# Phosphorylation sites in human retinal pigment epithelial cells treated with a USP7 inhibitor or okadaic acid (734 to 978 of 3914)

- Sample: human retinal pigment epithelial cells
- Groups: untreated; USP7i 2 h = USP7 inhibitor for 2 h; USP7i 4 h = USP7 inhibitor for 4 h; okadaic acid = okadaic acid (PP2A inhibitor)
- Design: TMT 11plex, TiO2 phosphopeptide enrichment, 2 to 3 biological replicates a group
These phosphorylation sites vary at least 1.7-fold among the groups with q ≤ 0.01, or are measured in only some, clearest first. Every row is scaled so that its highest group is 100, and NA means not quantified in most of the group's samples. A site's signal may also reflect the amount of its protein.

| Gene | Residue | Protein id | Name | untreated | USP7i 2 h | USP7i 4 h | okadaic acid |
| --- | --- | --- | --- | --- | --- | --- | --- |
| EIF5 | S10 | P55010 | Eukaryotic translation initiation factor 5 | 28 | 74 | 66 | 100 |
| KLF2 | T244 and/or S248 | Q9Y5W3 | Krueppel-like factor 2 | 24 | 67 | 100 | 54 |
| BLTP3B | S953 | A0JNW5 | Bridge-like lipid transfer protein family member 3B | 64 | 27 | 25 | 100 |
| LMNA | S406 | P02545 | Prelamin-A/C | 38 | 33 | 31 | 100 |
| EIF4B | S263 | P23588 | Eukaryotic translation initiation factor 4B | 30 | 33 | 35 | 100 |
| NEMF | S831 | O60524 | Ribosome quality control complex subunit NEMF | 33 | 31 | 32 | 100 |
| KIAA1671 | S1757 and/or S1760 | Q9BY89 | Uncharacterized protein KIAA1671 | 29 | 64 | 79 | 100 |
| GTF2I | S722 | P78347 | General transcription factor II-I | 28 | 46 | 41 | 100 |
| PARP4 | S1223 | Q9UKK3 | Protein mono-ADP-ribosyltransferase PARP4 | 31 | 28 | 28 | 100 |
| PPFIBP1 | T798 | Q86W92 | Liprin-beta-1 | 36 | 81 | 100 | 33 |
| SF3B1 | T326 | O75533 | Splicing factor 3B subunit 1 | 34 | 28 | 29 | 100 |
| NCBP3 | S444 | Q53F19 | Nuclear cap-binding protein subunit 3 | 26 | 33 | 45 | 100 |
| LRRFIP2 | S320 | Q9Y608 | Leucine-rich repeat flightless-interacting protein 2 | 100 | 84 | 55 | 23 |
| UBE2J1 | S251 | Q9Y385 | Ubiquitin-conjugating enzyme E2 J1 | 100 | 48 | 28 | 72 |
| GORASP2 | T433 | Q9H8Y8 | Golgi reassembly-stacking protein 2 | 33 | 64 | 67 | 100 |
| ARHGEF28 | S624 | Q8N1W1 | Rho guanine nucleotide exchange factor 28 | 36 | 24 | 33 | 100 |
| FNDC3A | S234 | Q9Y2H6 | Fibronectin type-III domain-containing protein 3A | 30 | 38 | 44 | 100 |
| CLASP2 | S596 | O75122 | CLIP-associating protein 2 | 25 | 39 | 63 | 100 |
| KRT8 | S253 | P05787 | Keratin, type II cytoskeletal 8 | 20 | 32 | 35 | 100 |
| EPHA2 | S892 | P29317 | Ephrin type-A receptor 2 | 29 | 42 | 59 | 100 |
| AHNAK2 | S4593 | Q8IVF2 | Protein AHNAK2 | 28 | 28 | 22 | 100 |
| SAMHD1 | S10 | Q9Y3Z3 | Deoxynucleoside triphosphate triphosphohydrolase SAMHD1 | 27 | 33 | 44 | 100 |
| CEP170 | S881 | Q5SW79 | Centrosomal protein of 170 kDa | 75 | 87 | 100 | 28 |
| ATXN2L | S563 | Q8WWM7 | Ataxin-2-like protein | 36 | 29 | 33 | 100 |
| ERCC6L | S1028 | Q2NKX8 | DNA excision repair protein ERCC-6-like | 100 | 85 | 92 | 27 |
| HNRNPL | T487 | P14866 | Heterogeneous nuclear ribonucleoprotein L | 30 | 49 | 100 | 26 |
| SEPTIN8 | S321 | Q92599 | Septin-8 | 27 | 32 | 24 | 100 |
| NEDD4L | T451 | Q96PU5 | E3 ubiquitin-protein ligase NEDD4-like | 29 | 36 | 61 | 100 |
| MAP4K5 | S335 | Q9Y4K4 | Mitogen-activated protein kinase kinase kinase kinase 5 | 31 | 32 | 34 | 100 |
| MATR3 | S533 | P43243 | Matrin-3 | 22 | 62 | 100 | 48 |
| ERCC6L | S810 | Q2NKX8 | DNA excision repair protein ERCC-6-like | 36 | 33 | 31 | 100 |
| RFTN1 | S555 | Q14699 | Raftlin | 26 | 30 | 27 | 100 |
| DYNC1LI1 | S516 | Q9Y6G9 | Cytoplasmic dynein 1 light intermediate chain 1 | 35 | 90 | 90 | 100 |
| PLEKHA5 | S568 | Q9HAU0 | Pleckstrin homology domain-containing family A member 5 | 25 | 61 | 100 | 86 |
| MTHFD1 | S490 | P11586 | C-1-tetrahydrofolate synthase, cytoplasmic | 20 | 44 | 100 | 32 |
| SEPTIN7 | S423 | Q16181 | Septin-7 | 28 | 35 | 38 | 100 |
| ERCC6L | S864 | Q2NKX8 | DNA excision repair protein ERCC-6-like | 31 | 30 | 23 | 100 |
| YBX3/YBX1/YBX2 | S134 | P16989 | Y-box-binding protein 3 | 40 | 33 | 32 | 100 |
| ARHGAP22 | S437 | Q7Z5H3 | Rho GTPase-activating protein 22 | 27 | 54 | 64 | 100 |
| AHNAK2 | T408 | Q8IVF2 | Protein AHNAK2 | 33 | 27 | 27 | 100 |
| RPRD1A | S109 | Q96P16 | Regulation of nuclear pre-mRNA domain-containing protein 1A | 21 | 80 | 100 | 60 |
| SYNRG | T1100 | Q9UMZ2 | Synergin gamma | 26 | 40 | 44 | 100 |
| NCBP3 | S446 | Q53F19 | Nuclear cap-binding protein subunit 3 | 25 | 29 | 48 | 100 |
| ACIN1 | T976 | Q9UKV3 | Apoptotic chromatin condensation inducer in the nucleus | 30 | 28 | 35 | 100 |
| INCENP | S106 | Q9NQS7 | Inner centromere protein | 45 | 33 | 27 | 100 |
| CCDC88A | T1421 | Q3V6T2 | Girdin | 32 | 53 | 56 | 100 |
| GAK | S73 | O14976 | Cyclin-G-associated kinase | 26 | 59 | 100 | 47 |
| ACIN1 | S240 | Q9UKV3 | Apoptotic chromatin condensation inducer in the nucleus | 64 | 32 | 33 | 100 |
| IKBKB | S675 | O14920 | Inhibitor of nuclear factor kappa-B kinase subunit beta | 82 | 94 | 100 | 24 |
| AKAP13 | T1149 | Q12802 | A-kinase anchor protein 13 | 29 | 53 | 54 | 100 |
| ZC3HAV1 | S310 | Q7Z2W4 | Zinc finger CCCH-type antiviral protein 1 | 28 | 36 | 49 | 100 |
| PPFIBP1 | S460 | Q86W92 | Liprin-beta-1 | 26 | 26 | 39 | 100 |
| PPFIA1 | S668 | Q13136 | Liprin-alpha-1 | 25 | 33 | 42 | 100 |
| LMNA | S652 | P02545 | Prelamin-A/C | 32 | 89 | 100 | 44 |
| AHNAK | T2845 | Q09666 | Neuroblast differentiation-associated protein AHNAK | 17 | 20 | 28 | 100 |
| PTPN12 | T569 and/or S588 | Q05209 | Tyrosine-protein phosphatase non-receptor type 12 | 26 | 55 | 75 | 100 |
| NUMA1 | S1856 | Q14980 | Nuclear mitotic apparatus protein 1 | 33 | 36 | 44 | 100 |
| KDM3B | S278 | Q7LBC6 | Lysine-specific demethylase 3B | 34 | 36 | 29 | 100 |
| SRRM2 | S1424 | Q9UQ35 | Serine/arginine repetitive matrix protein 2 | 100 | 51 | 40 | 29 |
| NUMA1 | S1847 | Q14980 | Nuclear mitotic apparatus protein 1 | 28 | 54 | 59 | 100 |
| NEK9 | T333 | Q8TD19 | Serine/threonine-protein kinase Nek9 | 31 | 27 | 33 | 100 |
| SYNGR2 | S3 | O43760 | Synaptogyrin-2 | 39 | 30 | 28 | 100 |
| AHNAK2 | S2666 | Q8IVF2 | Protein AHNAK2 | 25 | 42 | 52 | 100 |
| ZFP91 | S103 | Q96JP5 | E3 ubiquitin-protein ligase ZFP91 | 100 | 44 | 31 | 44 |
| MOB1A | S2 | Q9H8S9 | MOB kinase activator 1A | NA | 100 | NA | 10 |
| TCF3 | S165 | P15923 | Transcription factor E2-alpha | 28 | 31 | 31 | 100 |
| NEXN | S162 | Q0ZGT2 | Nexilin | 100 | 90 | 94 | 29 |
| WAC | T293 | Q9BTA9 | WW domain-containing adapter protein with coiled-coil | 35 | 93 | 100 | 93 |
| MAP1A | S2188 | P78559 | Microtubule-associated protein 1A | 30 | 34 | 33 | 100 |
| PARVA/PARVB | T36 | Q9NVD7 | Alpha-parvin | 14 | 29 | 46 | 100 |
| VIM | S459 | P08670 | Vimentin | 40 | 36 | 33 | 100 |
| LRIF1 | S502 | Q5T3J3 | Ligand-dependent nuclear receptor-interacting factor 1 | 27 | 28 | 30 | 100 |
| STK10 | S448 and/or S454 | O94804 | Serine/threonine-protein kinase 10 | 43 | 25 | 26 | 100 |
| COG8 | S54 | Q96MW5 | Conserved oligomeric Golgi complex subunit 8 | 32 | 64 | 100 | 43 |
| TRIO | S2455 | O75962 | Triple functional domain protein | 27 | 96 | 100 | 63 |
| RAI14 | S235 | Q9P0K7 | Ankycorbin | 31 | 24 | 34 | 100 |
| MYBBP1A | S1159 | Q9BQG0 | Myb-binding protein 1A | 43 | 69 | 100 | 33 |
| PKM | S249 | P14618 | Pyruvate kinase PKM | 31 | 60 | 100 | 26 |
| LMNA | S407 | P02545 | Prelamin-A/C | 42 | 35 | 33 | 100 |
| SRP54 | S18 | P61011 | Signal recognition particle subunit SRP54 | 25 | 47 | 59 | 100 |
| AHNAK2 | S3408 | Q8IVF2 | Protein AHNAK2 | 28 | 58 | 66 | 100 |
| RPS6KA3 | S715 | P51812 | Ribosomal protein S6 kinase alpha-3 | 31 | 35 | 33 | 100 |
| SRSF6 | S93 | Q13247 | Serine/arginine-rich splicing factor 6 | 20 | 51 | 84 | 100 |
| AIMP1 | S147 | Q12904 | Aminoacyl tRNA synthase complex-interacting multifunctional protein 1 | 28 | 41 | 47 | 100 |
| ITPRID2 | S330 | P28290 | Protein ITPRID2 | 30 | 27 | 43 | 100 |
| SERBP1 | S74 | Q8NC51 | SERPINE1 mRNA-binding protein 1 | 29 | 88 | 100 | 72 |
| JPT1 | S92 | Q9UK76 | Jupiter microtubule associated homolog 1 | 25 | 29 | 25 | 100 |
| SPIN1 | S38 | Q9Y657 | Spindlin-1 | 31 | 68 | 69 | 100 |
| CDCA5 | S33 | Q96FF9 | Sororin | 30 | 39 | 42 | 100 |
| JUN | S63 | P05412 | Transcription factor Jun | 26 | 77 | 70 | 100 |
| SIPA1L1 | S1255 | O43166 | Signal-induced proliferation-associated 1-like protein 1 | 40 | 29 | 39 | 100 |
| MAP4 | S295 | P27816 | Microtubule-associated protein 4 | 27 | 26 | 28 | 100 |
| RAB3GAP2 | S450 | Q9H2M9 | Rab3 GTPase-activating protein non-catalytic subunit | 32 | 43 | 42 | 100 |
| PHKA1 | S758 | P46020 | Phosphorylase b kinase regulatory subunit alpha, skeletal muscle isoform | 25 | 83 | 100 | 38 |
| PLEKHA5 | S382 | Q9HAU0 | Pleckstrin homology domain-containing family A member 5 | 22 | 29 | 52 | 100 |
| ARFGEF2 | S1511 | Q9Y6D5 | Brefeldin A-inhibited guanine nucleotide-exchange protein 2 | 33 | 24 | 29 | 100 |
| AHNAK | T5794 | Q09666 | Neuroblast differentiation-associated protein AHNAK | 31 | 80 | 83 | 100 |
| EIF4G1 | S1077 | Q04637 | Eukaryotic translation initiation factor 4 gamma 1 | 33 | 46 | 60 | 100 |
| RAF1 | S29 | P04049 | RAF proto-oncogene serine/threonine-protein kinase | 26 | 38 | 29 | 100 |
| TP53BP1 | S518 | Q12888 | TP53-binding protein 1 | 100 | 22 | 23 | 49 |
| SLC39A7 | S293 | Q92504 | Zinc transporter SLC39A7 | 31 | 34 | 34 | 100 |
| UBE2L6 | S26 | O14933 | Ubiquitin/ISG15-conjugating enzyme E2 L6 | 30 | 91 | 100 | 37 |
| GRAMD1A | S267 | Q96CP6 | Protein Aster-A | 100 | 36 | 26 | 42 |
| UBAP2L | Y858 | Q14157 | Ubiquitin-associated protein 2-like | 30 | 28 | 24 | 100 |
| CTTN | S113 | Q14247 | Src substrate cortactin | 34 | 29 | 36 | 100 |
| AHNAK2 | S1363 | Q8IVF2 | Protein AHNAK2 | 33 | 32 | 34 | 100 |
| HMGA1 | T21 | P17096 | High mobility group protein HMG-I/HMG-Y | 27 | 87 | 80 | 100 |
| CTNND1 | S268 | O60716 | Catenin delta-1 | 32 | 42 | 65 | 100 |
| RSF1 | S540 | Q96T23 | Remodeling and spacing factor 1 | 40 | 35 | 29 | 100 |
| HSPB8 | S24 | Q9UJY1 | Heat shock protein beta-8 | 25 | 28 | 37 | 100 |
| ARFGAP2 | S364 | Q8N6H7 | ADP-ribosylation factor GTPase-activating protein 2 | 31 | 26 | 29 | 100 |
| COPS8 | S175 | Q99627 | COP9 signalosome complex subunit 8 | 100 | 24 | 29 | 54 |
| SF3B1 | T328 | O75533 | Splicing factor 3B subunit 1 | 35 | 30 | 30 | 100 |
| PDZD8 | S517 and/or S521 | Q8NEN9 | PDZ domain-containing protein 8 | 28 | 27 | 30 | 100 |
| AKAP11 | S1240 | Q9UKA4 | A-kinase anchor protein 11 | 32 | 41 | 43 | 100 |
| NAV1 | S194 | Q8NEY1 | Neuron navigator 1 | 24 | 58 | 100 | 51 |
| CDC37 | S300 | Q16543 | Hsp90 co-chaperone Cdc37 | 28 | 29 | 27 | 100 |
| PIK3C2A | S338 | O00443 | Phosphatidylinositol 4-phosphate 3-kinase C2 domain-containing subunit alpha | 62 | 40 | 29 | 100 |
| TJP1 | S1276 | Q07157 | Tight junction protein 1 | 31 | 41 | 56 | 100 |
| WASHC2A | S663 | Q641Q2 | WASH complex subunit 2A | 42 | 40 | 34 | 100 |
| VTI1B | S145 | Q9UEU0 | Vesicle transport through interaction with t-SNAREs homolog 1B | 31 | 32 | 46 | 100 |
| STUB1 | S149 | Q9UNE7 | E3 ubiquitin-protein ligase CHIP | 30 | 62 | 100 | 31 |
| RAPH1 | S1054 | Q70E73 | Ras-associated and pleckstrin homology domains-containing protein 1 | 25 | 28 | 31 | 100 |
| TCOF1 | S156 | Q13428 | Treacle protein | 100 | 88 | 73 | 27 |
| UBAP2 | S473 | Q5T6F2 | Ubiquitin-associated protein 2 | 24 | 32 | 33 | 100 |
| PPP1R12C | S509 | Q9BZL4 | Protein phosphatase 1 regulatory subunit 12C | 27 | 36 | 41 | 100 |
| SF3B1 | T248 | O75533 | Splicing factor 3B subunit 1 | 41 | 32 | 30 | 100 |
| AKAP11 | T1244 | Q9UKA4 | A-kinase anchor protein 11 | 34 | 40 | 44 | 100 |
| CAMK2G | S311 | Q13555 | Calcium/calmodulin-dependent protein kinase type II subunit gamma | 33 | 34 | 28 | 100 |
| NAV1 | S754 | Q8NEY1 | Neuron navigator 1 | 28 | 28 | 35 | 100 |
| GIPC1 | S258 | O14908 | PDZ domain-containing protein GIPC1 | 29 | 33 | 33 | 100 |
| TP53BP1 | S598 | Q12888 | TP53-binding protein 1 | 30 | 29 | 33 | 100 |
| VIM | S7 | P08670 | Vimentin | 36 | 33 | 36 | 100 |
| PRRC2A | S160 | P48634 | Protein PRRC2A | 24 | 32 | 45 | 100 |
| UTP14A | S434 | Q9BVJ6 | U3 small nucleolar RNA-associated protein 14 homolog A | 34 | 54 | 58 | 100 |
| ATRX | S677 | P46100 | Transcriptional regulator ATRX | 100 | 40 | 29 | 52 |
| EIF4ENIF1 | S115 | Q9NRA8 | Eukaryotic translation initiation factor 4E transporter | 26 | 40 | 40 | 100 |
| ZC3H15 | S351 | Q8WU90 | Zinc finger CCCH domain-containing protein 15 | 32 | 34 | 37 | 100 |
| NAB2 | T136 | Q15742 | NGFI-A-binding protein 2 | 32 | 30 | 28 | 100 |
| PIK3R4 | S853 | Q99570 | Phosphoinositide 3-kinase regulatory subunit 4 | 29 | 28 | 30 | 100 |
| MORC3 | S546 | Q14149 | MORC family CW-type zinc finger protein 3 | 31 | 33 | 36 | 100 |
| IGF2BP2 | S164 | Q9Y6M1 | Insulin-like growth factor 2 mRNA-binding protein 2 | 39 | 37 | 32 | 100 |
| LUZP1 | S745 | Q86V48 | Leucine zipper protein 1 | 28 | 69 | 100 | 52 |
| CIRBP | S159 | Q14011 | Cold-inducible RNA-binding protein | 22 | 40 | 64 | 100 |
| BCLAF1 | T355 | Q9NYF8 | Bcl-2-associated transcription factor 1 | 17 | 35 | 100 | 67 |
| EIF4B | T195 | P23588 | Eukaryotic translation initiation factor 4B | 28 | 37 | 27 | 100 |
| CDK16 | S65 | Q00536 | Cyclin-dependent kinase 16 | 27 | 30 | 24 | 100 |
| AIMP1 | S140 | Q12904 | Aminoacyl tRNA synthase complex-interacting multifunctional protein 1 | 29 | 42 | 48 | 100 |
| PDCD4 | T93 | Q53EL6 | Programmed cell death protein 4 | 100 | 93 | 88 | 36 |
| RALBP1 | T27 and/or S34 | Q15311 | RalA-binding protein 1 | 100 | 59 | 31 | 39 |
| RPS21 | S18 | P63220 | Small ribosomal subunit protein eS21 | 22 | 42 | 47 | 100 |
| CBX5 | S92 | P45973 | Chromobox protein homolog 5 | 40 | 34 | 36 | 100 |
| PRR12 | S915 | Q9ULL5 | Proline-rich protein 12 | 100 | 46 | 35 | 50 |
| HNRNPA1/HNRNPA1L2 | S95 | P09651 | Heterogeneous nuclear ribonucleoprotein A1 | 23 | 36 | 48 | 100 |
| PLEC | S3116 | Q15149 | Plectin | 29 | 21 | 22 | 100 |
| SLC39A7 | T294 | Q92504 | Zinc transporter SLC39A7 | 30 | 34 | 34 | 100 |
| MAP1A | S2193 | P78559 | Microtubule-associated protein 1A | 29 | 36 | 35 | 100 |
| ATXN2 | S616 | Q99700 | Ataxin-2 | 35 | 32 | 36 | 100 |
| HNRNPH3 | S298 | P31942 | Heterogeneous nuclear ribonucleoprotein H3 | 31 | 29 | 35 | 100 |
| AHNAK | S5864 | Q09666 | Neuroblast differentiation-associated protein AHNAK | 41 | 66 | 100 | 29 |
| UBAP2 | S1095 | Q5T6F2 | Ubiquitin-associated protein 2 | 24 | 30 | 41 | 100 |
| RTN4 | S7 | Q9NQC3 | Reticulon-4 | 33 | 50 | 57 | 100 |
| TAGLN2 | S11 | P37802 | Transgelin-2 | 35 | 43 | 56 | 100 |
| ZC3H3 | S810 | Q8IXZ2 | Zinc finger CCCH domain-containing protein 3 | 26 | 55 | 100 | 45 |
| RAPGEF2 | S1316 | Q9Y4G8 | Rap guanine nucleotide exchange factor 2 | 27 | 40 | 30 | 100 |
| AHNAK2 | S985 | Q8IVF2 | Protein AHNAK2 | 32 | 31 | 34 | 100 |
| SEPTIN9 | S96 | Q9UHD8 | Septin-9 | 30 | 58 | 87 | 100 |
| MCM6 | S271 | Q14566 | DNA replication licensing factor MCM6 | 42 | 30 | 32 | 100 |
| PLK1 | S2 | P53350 | Serine/threonine-protein kinase PLK1 | 26 | 18 | 26 | 100 |
| RETREG3 | S28 | Q86VR2 | Reticulophagy regulator 3 | 38 | 84 | 85 | 100 |
| VAPA | S164 | Q9P0L0 | Vesicle-associated membrane protein-associated protein A | 35 | 41 | 46 | 100 |
| RGPD5/RGPD8/RGPD1/… | T1177 | Q99666 | RANBP2-like and GRIP domain-containing protein 5/6 | 25 | 64 | 100 | 83 |
| R3HDM2 | S315 | Q9Y2K5 | R3H domain-containing protein 2 | 100 | 50 | 43 | 32 |
| AHNAK | S212 | Q09666 | Neuroblast differentiation-associated protein AHNAK | 28 | 65 | 100 | 35 |
| MXRA8 | S377 | Q9BRK3 | Matrix remodeling-associated protein 8 | 100 | 48 | 41 | 25 |
| NOP2 | S58 | P46087 | 28S rRNA (cytosine(4447)-C(5))-methyltransferase | 26 | 53 | 49 | 100 |
| RBMX/RBMXL1 | S189 | P38159 | RNA-binding motif protein, X chromosome | 35 | 33 | 33 | 100 |
| MIA3 | S1553 | Q5JRA6 | Transport and Golgi organization protein 1 homolog | 28 | 41 | 50 | 100 |
| PARP4 | S1186 | Q9UKK3 | Protein mono-ADP-ribosyltransferase PARP4 | 32 | 45 | 48 | 100 |
| AMOTL2 | S166 | Q9Y2J4 | Angiomotin-like protein 2 | 18 | 50 | 57 | 100 |
| SRRM2 | S871 | Q9UQ35 | Serine/arginine repetitive matrix protein 2 | 53 | 30 | 27 | 100 |
| RBM10 | S687 | P98175 | RNA-binding protein 10 | 26 | 34 | 43 | 100 |
| IFIT5 | S195 | Q13325 | Interferon-induced protein with tetratricopeptide repeats 5 | 29 | 67 | 100 | 39 |
| LUZP1 | S384 | Q86V48 | Leucine zipper protein 1 | 31 | 42 | 62 | 100 |
| TMF1 | S344 | P82094 | TATA element modulatory factor | 100 | 61 | 46 | 32 |
| RABL6 | S492 | Q3YEC7 | Rab-like protein 6 | 43 | 37 | 33 | 100 |
| INTS3 | S995 | Q68E01 | Integrator complex subunit 3 | 87 | 82 | 100 | 32 |
| HECTD1 | S1567 | Q9ULT8 | E3 ubiquitin-protein ligase HECTD1 | 26 | 32 | 39 | 100 |
| DCTN2 | S70 | Q13561 | Dynactin subunit 2 | 100 | 24 | 26 | 60 |
| KRT8 | S24 | P05787 | Keratin, type II cytoskeletal 8 | 33 | 41 | 45 | 100 |
| MAP1B | T1282 | P46821 | Microtubule-associated protein 1B | 29 | 29 | 30 | 100 |
| CDC27 | S435 | P30260 | Cell division cycle protein 27 homolog | 36 | 30 | 31 | 100 |
| ANLN | S485 | Q9NQW6 | Anillin | 26 | 36 | 41 | 100 |
| HMGN1/HMGN4/HMGN2/… | S21 | P05114 | Non-histone chromosomal protein HMG-14 | 24 | 48 | 51 | 100 |
| FRYL | S2276 | O94915 | Protein furry homolog-like | 40 | 37 | 30 | 100 |
| SLC19A1 | S503 | P41440 | Reduced folate transporter | 34 | 67 | 100 | 38 |
| ARFGAP2 | S211 | Q8N6H7 | ADP-ribosylation factor GTPase-activating protein 2 | 24 | 58 | 100 | 84 |
| SNW1 | S33 | Q13573 | SNW domain-containing protein 1 | 32 | 72 | 80 | 100 |
| GORASP2 | S409 | Q9H8Y8 | Golgi reassembly-stacking protein 2 | 36 | 34 | 33 | 100 |
| NCL | T84 | P19338 | Nucleolin | 79 | 93 | 100 | 24 |
| ASXL1 | S430 | Q8IXJ9 | Polycomb group protein ASXL1 | 36 | 61 | 100 | 95 |
| KIAA1217 | S1668 | Q5T5P2 | Sickle tail protein homolog | 31 | 31 | 31 | 100 |
| UTP14A | S437 | Q9BVJ6 | U3 small nucleolar RNA-associated protein 14 homolog A | 38 | 52 | 52 | 100 |
| REPS2/REPS1 | S631 | Q8NFH8 | RalBP1-associated Eps domain-containing protein 2 | 27 | 33 | 38 | 100 |
| CDC42EP3 | S144 | Q9UKI2 | Cdc42 effector protein 3 | 52 | 20 | 28 | 100 |
| ZFP91 | S101 | Q96JP5 | E3 ubiquitin-protein ligase ZFP91 | 100 | 45 | 36 | 49 |
| CDKN2AIP | S201 | Q9NXV6 | CDKN2A-interacting protein | 16 | 57 | 52 | 100 |
| RPS6KC1 | S528 | Q96S38 | Ribosomal protein S6 kinase delta-1 | 39 | 32 | 29 | 100 |
| CTNND1 | T310 | O60716 | Catenin delta-1 | 31 | 50 | 77 | 100 |
| CLSPN | S808 | Q9HAW4 | Claspin | 24 | 84 | 100 | 28 |
| DPYSL2 | S518 | Q16555 | Dihydropyrimidinase-related protein 2 | 29 | 65 | 91 | 100 |
| CCDC124 | T103 | Q96CT7 | Coiled-coil domain-containing protein 124 | 36 | 26 | 33 | 100 |
| SPTBN1 | S1557 | Q01082 | Spectrin beta chain, non-erythrocytic 1 | 27 | 33 | 36 | 100 |
| SERF2 | S41 | P84101 | Small EDRK-rich factor 2 | 25 | 24 | 25 | 100 |
| PPP1R12A | S903 | O14974 | Protein phosphatase 1 regulatory subunit 12A | 37 | 33 | 36 | 100 |
| RPAP3 | S507 | Q9H6T3 | RNA polymerase II-associated protein 3 | 36 | 29 | 35 | 100 |
| RIPK1 | S25 | Q13546 | Receptor-interacting serine/threonine-protein kinase 1 | 19 | 18 | 21 | 100 |
| NPM1 | S227 | P06748 | Nucleophosmin | 18 | 56 | 100 | 37 |
| PLEKHM1 | S432 | Q9Y4G2 | Pleckstrin homology domain-containing family M member 1 | 32 | 95 | 100 | 40 |
| TUBA1B/TUBA1A/TUBA3D/… | Y161 | P68363 | Tubulin alpha-1B chain | 25 | 86 | 100 | 45 |
| ZNF638 | S1882 | Q14966 | Zinc finger protein 638 | 23 | 33 | 63 | 100 |
| SF3B2 | T780 | Q13435 | Splicing factor 3B subunit 2 | 31 | 27 | 24 | 100 |
| DPYSL3 | T514 | Q14195 | Dihydropyrimidinase-related protein 3 | 29 | 50 | 65 | 100 |
| TRIO | S2440 | O75962 | Triple functional domain protein | 33 | 30 | 31 | 100 |
| AHNAK | S379 | Q09666 | Neuroblast differentiation-associated protein AHNAK | 37 | 68 | 81 | 100 |
| TRIM28 | T498 | Q13263 | Transcription intermediary factor 1-beta | 31 | 40 | 35 | 100 |
| CEP43 | S205 | O95684 | Centrosomal protein 43 | 33 | 28 | 32 | 100 |
| SKP1 | T131 | P63208 | S-phase kinase-associated protein 1 | 100 | 35 | 27 | 39 |
| NOLC1 | S688 | Q14978 | Nucleolar and coiled-body phosphoprotein 1 | 24 | 41 | 53 | 100 |
| EHD2 | S468 | Q9NZN4 | EH domain-containing protein 2 | 46 | 36 | 27 | 100 |
| ANLN | S792 | Q9NQW6 | Anillin | 29 | 100 | 96 | 53 |
| CDC42EP4 | S64 | Q9H3Q1 | Cdc42 effector protein 4 | 40 | 32 | 33 | 100 |
| CALD1 | S783 | Q05682 | Caldesmon | 33 | 73 | 90 | 100 |
| DHX38 | S1198 | Q92620 | Pre-mRNA-splicing factor ATP-dependent RNA helicase PRP16 | 25 | 36 | 56 | 100 |
| ANKRD17 | S226 | O75179 | Ankyrin repeat domain-containing protein 17 | 34 | 22 | 20 | 100 |
| EIF2B4 | T137 | Q9UI10 | Translation initiation factor eIF2B subunit delta | 30 | 35 | 50 | 100 |
| LMO7 | S1189 | Q8WWI1 | LIM domain only protein 7 | 26 | 28 | 43 | 100 |
| TUBA1B/TUBA1A/TUBA3D/… | S54 | P68363 | Tubulin alpha-1B chain | 26 | 58 | 100 | 33 |
| AFDN | S1799 | P55196 | Afadin | 35 | 37 | 44 | 100 |
| GOLGA3 | S983 | Q08378 | Golgin subfamily A member 3 | 52 | 32 | 37 | 100 |
| INPP5F | S668 | Q9Y2H2 | Phosphatidylinositide phosphatase SAC2 | 29 | 60 | 100 | 31 |
| AHNAK2 | S2518 | Q8IVF2 | Protein AHNAK2 | 30 | 31 | 28 | 100 |
| UBAP2 | S856 | Q5T6F2 | Ubiquitin-associated protein 2 | 24 | 27 | 28 | 100 |
| CBX8 | S256 | Q9HC52 | Chromobox protein homolog 8 | 41 | 37 | 35 | 100 |
| TAF7 | S159 | Q15545 | Transcription initiation factor TFIID subunit 7 | 36 | 63 | 72 | 100 |